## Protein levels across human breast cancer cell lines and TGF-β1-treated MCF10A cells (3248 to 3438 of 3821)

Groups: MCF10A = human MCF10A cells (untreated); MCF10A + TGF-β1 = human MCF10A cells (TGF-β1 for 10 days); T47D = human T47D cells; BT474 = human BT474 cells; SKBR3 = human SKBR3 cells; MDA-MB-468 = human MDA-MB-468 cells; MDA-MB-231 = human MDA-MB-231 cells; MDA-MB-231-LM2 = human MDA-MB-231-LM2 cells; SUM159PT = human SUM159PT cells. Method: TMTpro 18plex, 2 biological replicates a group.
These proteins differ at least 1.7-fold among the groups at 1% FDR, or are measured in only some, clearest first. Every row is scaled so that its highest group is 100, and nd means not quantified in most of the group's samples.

Symbol	Description	MCF10A	MCF10A + TGF-β1	T47D	BT474	SKBR3	MDA-MB-468	MDA-MB-231	MDA-MB-231-LM2	SUM159PT
SH3BP1	SH3 domain-binding protein 1	69	65	67	57	65	100	55	55	82
TPRKB	EKC/KEOPS complex subunit TPRKB	62	58	77	82	95	91	95	100	52
ALDH16A1	Aldehyde dehydrogenase family 16 member A1	68	63	82	70	67	100	58	54	70
RAB5A	Ras-related protein Rab-5A	64	87	71	88	72	55	85	100	62
WDR18	WD repeat-containing protein 18	100	78	71	57	81	66	54	69	68
EXOSC4	Exosome complex component RRP41	84	64	73	52	68	70	100	94	74
NPM1	Nucleophosmin	100	75	69	56	63	88	96	85	70
CRBN	Protein cereblon	53	64	80	100	52	56	61	71	53
UTP15	U3 small nucleolar RNA-associated protein 15 homolog	91	64	56	59	86	75	100	69	63
NISCH	Nischarin	60	72	58	76	56	72	86	100	88
ATP5F1B	ATP synthase F(1) complex subunit beta, mitochondrial	86	74	83	100	78	68	55	57	73
COX7C	Cytochrome c oxidase subunit 7C, mitochondrial	91	64	100	66	65	84	59	54	75
GPAT4	Glycerol-3-phosphate acyltransferase 4	66	100	87	84	51	63	60	69	76
SNIP1	Smad nuclear-interacting protein 1	61	71	62	68	55	100	68	54	64
EMC10	ER membrane protein complex subunit 10	89	94	100	70	55	90	60	57	80
MPHOSPH6	M-phase phosphoprotein 6	88	61	69	51	67	67	100	80	77
OSBPL5	Oxysterol-binding protein-related protein 5	100	95	63	51	78	74	56	71	93
RALY	RNA-binding protein Raly	71	80	100	55	88	90	94	88	73
RPL8	Large ribosomal subunit protein uL2	100	86	67	54	74	74	84	69	85
DBR1	Lariat debranching enzyme	68	55	94	100	70	81	66	64	69
INTS8	Integrator complex subunit 8	79	76	82	100	52	71	71	68	85
C14orf119	Uncharacterized protein C14orf119	51	66	48	68	49	52	66	100	57
UTP18	U3 small nucleolar RNA-associated protein 18 homolog	90	71	59	51	76	73	100	84	83
TRAPPC5	Trafficking protein particle complex subunit 5	99	100	61	66	59	74	65	59	57
PFN1	Profilin-1	79	100	56	62	66	66	91	92	65
RAP1A	Ras-related protein Rap-1A	71	76	47	62	64	100	62	69	73
ATP5PO	ATP synthase peripheral stalk subunit OSCP, mitochondrial	89	77	80	100	81	69	57	56	77
BPNT1	3'(2'),5'-bisphosphate nucleotidase 1	100	100	94	67	97	66	76	74	57
PIK3C3	Phosphatidylinositol 3-kinase catalytic subunit type 3	85	95	92	67	56	71	100	89	92
NELFCD	Negative elongation factor C/D	74	58	100	86	69	55	85	69	70
GPAM	Glycerol-3-phosphate acyltransferase 1, mitochondrial	53	100	59	61	65	48	53	56	61
ASCC2	Activating signal cointegrator 1 complex subunit 2	80	98	66	84	65	100	56	58	85
DDX59	Probable ATP-dependent RNA helicase DDX59	100	92	79	61	100	89	69	77	57
ATP5IF1	ATPase inhibitor, mitochondrial	75	73	100	83	80	69	53	52	63
WAPL	Wings apart-like protein homolog	66	56	86	66	58	82	85	100	72
GIT1	ARF GTPase-activating protein GIT1	70	57	70	74	100	59	55	57	61
SNX3	Sorting nexin-3	69	95	56	67	63	73	85	75	100
TXNIP	Thioredoxin-interacting protein	82	56	78	66	79	89	100	100	90
LIMK2	LIM domain kinase 2	83	81	100	90	77	69	57	56	65
SLC39A1	Zinc transporter ZIP1	52	84	100	57	100	83	72	76	49
ZYG11B	Protein zyg-11 homolog B	67	71	67	51	68	100	76	63	68
PPID	Peptidyl-prolyl cis-trans isomerase D	86	64	57	62	66	57	100	86	69
STAT5B	Signal transducer and activator of transcription 5B	65	60	79	45	100	52	66	64	67
EIF2B1	Translation initiation factor eIF2B subunit alpha	60	62	100	64	57	59	91	77	61
VPS45	Vacuolar protein sorting-associated protein 45	69	90	97	100	82	56	65	76	72
PRDX4	Peroxiredoxin-4	81	94	81	93	87	100	58	57	91
CARM1	Histone-arginine methyltransferase CARM1	97	76	56	86	70	67	95	67	100
MYL6B	Myosin light chain 6B	57	78	49	53	82	75	74	100	83
ZNHIT6	Box C/D snoRNA protein 1	79	55	69	59	62	85	100	77	70
HSD17B7	3-keto-steroid reductase/17-beta-hydroxysteroid dehydrogenase 7	80	95	62	100	54	71	58	62	60
PMPCA	Mitochondrial-processing peptidase subunit alpha	90	80	89	100	86	64	56	65	76
PMPCB	Mitochondrial-processing peptidase subunit beta	90	78	90	100	94	67	57	59	74
GMPS	GMP synthase [glutamine-hydrolyzing]	71	56	100	76	93	97	79	62	75
PKN2	Serine/threonine-protein kinase N2	70	73	59	56	66	100	84	91	68
HINT1	Adenosine 5'-monophosphoramidase HINT1	100	92	59	78	49	96	69	66	68
RAD51B	DNA repair protein RAD51 homolog 2	71	66	92	74	55	49	100	92	69
CUTA	Protein CutA	79	97	77	55	87	98	100	99	91
MEX3D	RNA-binding protein MEX3D	73	84	75	93	55	79	73	89	100
HMBS	Porphobilinogen deaminase	70	56	88	60	64	100	64	68	61
GRHL2	Grainyhead-like protein 2 homolog	57	66	100	97	87	89	52	53	51
POLR1E	DNA-directed RNA polymerase I subunit RPA49	73	59	64	55	82	75	100	77	62
CD2AP	CD2-associated protein	67	100	79	95	75	96	57	79	59
ERP29	Endoplasmic reticulum resident protein 29	63	68	100	84	56	67	87	85	74
NME6	Nucleoside diphosphate kinase 6	71	78	89	100	76	55	56	80	63
FAHD2A	Oxaloacetate tautomerase FAHD2A, mitochondrial	61	63	72	91	100	62	68	56	73
RRP1B	Ribosomal RNA processing protein 1 homolog B	100	69	63	55	75	85	85	84	67
SLC1A5	Neutral amino acid transporter B(0)	82	57	63	60	65	100	96	81	75
PPP2R5C	Serine/threonine-protein phosphatase 2A 56 kDa regulatory subunit gamma isoform	69	78	100	97	54	82	77	84	81
ERI3	ERI1 exoribonuclease 3	74	73	80	79	68	100	70	53	80
RBM34	RNA-binding protein 34	100	77	74	82	55	81	86	81	59
OCIAD1	OCIA domain-containing protein 1	89	92	82	88	53	77	68	69	100
ARID4A	AT-rich interactive domain-containing protein 4A	61	56	100	83	98	99	90	67	84
AKAP1	A-kinase anchor protein 1, mitochondrial	100	59	77	83	84	83	70	67	55
DBI	Acyl-CoA-binding protein	77	84	87	100	94	94	54	61	83
TMED2	Transmembrane emp24 domain-containing protein 2	58	87	100	77	67	60	58	57	71
ZDHHC21	Palmitoyltransferase ZDHHC21	74	68	100	77	87	80	62	51	61
MMS19	MMS19 nucleotide excision repair protein homolog	85	84	88	58	60	61	100	94	80
PICALM	Phosphatidylinositol-binding clathrin assembly protein	62	79	70	64	55	87	79	72	100
CREBBP	CREB-binding protein	59	63	59	53	63	52	61	67	100
ITPA	Inosine triphosphate pyrophosphatase	88	69	73	80	100	84	56	61	63
KDM1A	Lysine-specific histone demethylase 1A	63	56	94	100	83	84	77	65	71
AKT1	RAC-alpha serine/threonine-protein kinase	65	100	79	91	60	62	55	65	79
RPL23A	Large ribosomal subunit protein uL23	100	84	72	54	75	74	89	71	82
CHAF1A	Chromatin assembly factor 1 subunit A	66	52	62	54	67	69	79	100	70
AFG2B	ATPase family gene 2 protein homolog B	99	85	75	56	80	78	100	100	84
CYP51A1	Lanosterol 14-alpha demethylase	91	100	57	74	72	75	57	62	60
SEC13	Protein SEC13 homolog	59	100	64	77	75	57	56	72	76
USP5	Ubiquitin carboxyl-terminal hydrolase 5	70	71	56	100	93	74	60	75	77
GTSE1	G2 and S phase-expressed protein 1	69	55	66	60	64	98	100	100	62
EIF2AK4	eIF-2-alpha kinase GCN2	88	98	81	68	65	54	73	69	100
ACSS3	Acyl-CoA synthetase short-chain family member 3, mitochondrial	48	55	68	50	100	52	57	69	43
ITFG1	T-cell immunomodulatory protein	66	78	69	95	100	61	59	53	70
SFXN1	Sideroflexin-1	85	91	57	82	100	58	68	76	74
ALG13	UDP-N-acetylglucosamine transferase subunit ALG13	71	60	100	52	78	89	59	61	64
HSPA9	Stress-70 protein, mitochondrial	100	73	65	69	94	59	61	58	58
MPG	DNA-3-methyladenine glycosylase	71	74	61	94	62	63	54	67	100
DLG5	Disks large homolog 5	100	73	77	56	89	96	64	69	94
MRPS25	Small ribosomal subunit protein mS25	85	60	88	80	100	56	64	55	65
LRPPRC	Leucine-rich PPR motif-containing protein, mitochondrial	79	56	82	100	62	80	72	62	62
EIF3M	Eukaryotic translation initiation factor 3 subunit M	70	68	61	56	58	70	100	86	62
POLR1A	DNA-directed RNA polymerase I subunit RPA1	81	58	56	69	100	70	82	75	90
ZNHIT2	Zinc finger HIT domain-containing protein 2	74	56	100	51	50	88	68	75	65
HDAC2	Histone deacetylase 2	74	57	60	100	79	88	98	68	67
PIP4P1	Type 1 phosphatidylinositol 4,5-bisphosphate 4-phosphatase	53	79	58	100	49	92	58	68	73
RAB5B	Ras-related protein Rab-5B	57	82	100	87	75	63	52	66	63
PHF10	PHD finger protein 10	87	63	56	52	82	73	100	71	89
PPIL3	Peptidyl-prolyl cis-trans isomerase-like 3	87	100	73	69	77	47	75	79	86
LAMTOR2	Ragulator complex protein LAMTOR2	74	100	96	72	80	77	56	62	68
CCT8	T-complex protein 1 subunit theta	88	69	69	55	88	69	100	71	70
HIF1AN	Hypoxia-inducible factor 1-alpha inhibitor	56	63	100	63	47	56	56	66	59
ZMYM4	Zinc finger MYM-type protein 4	74	65	56	72	67	100	80	62	89
VAC14	Protein VAC14 homolog	55	76	90	88	71	76	100	71	66
AP2A2	AP-2 complex subunit alpha-2	76	86	56	88	88	60	71	81	100
ACP2	Lysosomal acid phosphatase	55	66	89	72	100	83	61	66	73
ATP5MG	ATP synthase F(0) complex subunit g, mitochondrial	100	65	68	84	64	63	51	47	91
GNL3L	Guanine nucleotide-binding protein-like 3-like protein	68	73	75	55	65	82	100	74	64
COQ5	2-methoxy-6-polyprenyl-1,4-benzoquinol methylase, mitochondrial	97	64	100	90	76	70	56	55	68
CCT4	T-complex protein 1 subunit delta	95	77	72	56	94	71	100	78	76
VPS53	Vacuolar protein sorting-associated protein 53 homolog	62	73	88	90	100	58	68	66	59
GIPC1	PDZ domain-containing protein GIPC1	73	73	61	96	79	100	96	77	57
SPC25	Kinetochore protein Spc25	73	63	74	58	63	100	91	98	69
CDK5RAP2	CDK5 regulatory subunit-associated protein 2	58	56	100	57	58	68	71	81	58
SPECC1L	Cytospin-A	73	100	56	59	58	68	80	85	75
CASP3	Caspase-3	79	80	56	100	60	69	85	80	88
SCRN3	Secernin-3	70	73	79	68	52	55	100	85	71
CXorf38	Uncharacterized protein CXorf38	86	100	77	60	51	79	76	62	81
POLE	DNA polymerase epsilon catalytic subunit A	70	56	87	100	84	79	75	90	66
LARS2	Leucine--tRNA ligase, mitochondrial	90	74	100	92	72	55	76	78	80
PRKDC	DNA-dependent protein kinase catalytic subunit	72	61	86	76	100	55	69	72	78
PLCB3	1-phosphatidylinositol 4,5-bisphosphate phosphodiesterase beta-3	69	72	54	72	100	61	72	71	70
MIGA1	Mitoguardin 1	56	95	61	68	94	81	68	100	66
DDX19A	ATP-dependent RNA helicase DDX19A	80	70	100	72	75	96	83	54	88
HERC4	Probable E3 ubiquitin-protein ligase HERC4	99	93	66	70	58	100	87	96	82
TBC1D5	TBC1 domain family member 5	85	100	100	78	74	57	67	67	84
RPS19	Small ribosomal subunit protein eS19	100	84	72	54	78	79	82	74	91
DNAJA2	DnaJ homolog subfamily A member 2	86	76	56	78	85	100	91	66	73
UPF1	Regulator of nonsense transcripts 1	63	60	61	62	60	100	64	63	55
EMC7	Endoplasmic reticulum membrane protein complex subunit 7	84	89	100	73	52	84	91	86	81
NOC3L	Nucleolar complex protein 3 homolog	81	60	90	65	58	60	100	82	73
PRRC2C	Protein PRRC2C	79	81	56	62	55	66	100	89	78
RAB10	Ras-related protein Rab-10	65	63	57	100	96	81	85	69	70
GTPBP10	GTP-binding protein 10	86	76	90	88	100	55	73	76	72
CHD2	Chromodomain-helicase-DNA-binding protein 2	78	100	67	55	86	67	68	89	77
PTMA	Prothymosin alpha	82	54	63	92	77	100	82	63	98
SETX	Probable helicase senataxin	57	61	73	100	54	64	71	76	70
CIAO2B	Cytosolic iron-sulfur assembly component 2B	86	87	94	55	52	56	100	99	82
RAB11B	Ras-related protein Rab-11B	64	89	57	70	55	73	100	91	71
RPL9	Large ribosomal subunit protein uL6	100	90	66	56	75	77	90	76	84
ATP6V1G1	V-type proton ATPase subunit G 1	59	71	100	74	75	64	46	52	65
ATAD3B	ATPase family AAA domain-containing protein 3B	95	100	63	65	97	56	69	68	76
PIP5K1A	Phosphatidylinositol 4-phosphate 5-kinase type-1 alpha	100	96	71	76	87	57	100	93	79
RILPL1	RILP-like protein 1	83	100	61	63	48	50	72	77	80
RAB1A	Ras-related protein Rab-1A	72	100	61	82	93	68	69	53	78
ARL2	ADP-ribosylation factor-like protein 2	66	56	82	100	93	72	77	85	72
GTF2B	Transcription initiation factor IIB	67	59	54	63	64	100	80	59	65
PPM1G	Protein phosphatase 1G	74	56	63	63	70	89	100	73	70
UBFD1	Ubiquitin domain-containing protein UBFD1	56	74	100	91	74	63	64	67	78
KPNB1	Importin subunit beta-1	79	80	82	57	58	80	95	100	84
HERC1	Probable E3 ubiquitin-protein ligase HERC1	65	69	78	83	100	85	55	60	81
VPS11	Vacuolar protein sorting-associated protein 11 homolog	58	78	100	75	85	70	57	58	65
NDUFB6	NADH dehydrogenase [ubiquinone] 1 beta subcomplex subunit 6	75	70	87	57	100	61	55	59	55
PRKCI	Protein kinase C iota type	61	62	100	66	87	69	66	65	56
CNNM3	Metal transporter CNNM3	67	59	98	50	80	100	99	93	82
EIF4B	Eukaryotic translation initiation factor 4B	71	66	100	56	70	59	75	96	72
TCAF1	TRPM8 channel-associated factor 1	74	76	100	92	56	76	79	87	94
NOC4L	Nucleolar complex protein 4 homolog	100	63	63	55	74	62	79	73	67
ACAD9	Complex I assembly factor ACAD9, mitochondrial	69	68	75	100	74	64	58	55	68
CRNKL1	Crooked neck-like protein 1	68	58	78	76	100	64	79	70	56
CHUK	Inhibitor of nuclear factor kappa-B kinase subunit alpha	70	74	100	84	55	78	87	82	68
TMEM126A	Transmembrane protein 126A	57	56	100	69	94	79	66	70	61
RPL35	Large ribosomal subunit protein uL29	96	100	64	57	70	77	87	80	90
DTYMK	Thymidylate kinase	85	81	67	63	57	58	79	100	77
BPGM	Bisphosphoglycerate mutase	45	100	59	57	47	55	50	53	67
ZFYVE19	Abscission/NoCut checkpoint regulator	49	65	73	100	98	57	51	56	59
RNF10	E3 ubiquitin-protein ligase RNF10	65	53	75	55	66	85	84	100	57
ZNF644	Zinc finger protein 644	77	72	56	78	70	87	93	100	68
PRDM2	PR domain zinc finger protein 2	61	94	67	100	54	77	60	56	73
ECHS1	Enoyl-CoA hydratase, mitochondrial	75	72	79	62	100	95	57	63	67
BTF3	Transcription factor BTF3	100	77	69	56	69	77	93	96	87
GCSH	Glycine cleavage system H protein, mitochondrial	100	66	77	64	96	97	59	51	70
VANGL1	Vang-like protein 1	71	71	62	57	60	100	60	83	72
GTF3C4	General transcription factor 3C polypeptide 4	70	56	94	100	73	71	80	80	73
JPT2	Jupiter microtubule associated homolog 2	76	87	91	84	100	62	55	66	60
PIGN	GPI ethanolamine phosphate transferase 1	66	72	85	100	64	56	52	51	91
MYO9B	Unconventional myosin-IXb	61	86	60	57	80	76	100	76	87
RPS12	Small ribosomal subunit protein eS12	100	82	73	55	81	84	86	79	91
SEPHS2	Selenide, water dikinase 2	60	59	100	99	96	57	52	52	61
MIEF1	Mitochondrial ribosome and complex I assembly factor AltMIEF1	71	54	67	58	82	100	61	66	66
LSM14B	Protein LSM14 homolog B	65	55	87	100	72	55	77	74	56
ACTR1A	Alpha-centractin	69	100	74	70	56	58	79	83	77
SERBP1	SERPINE1 mRNA-binding protein 1	84	65	68	56	68	100	88	75	76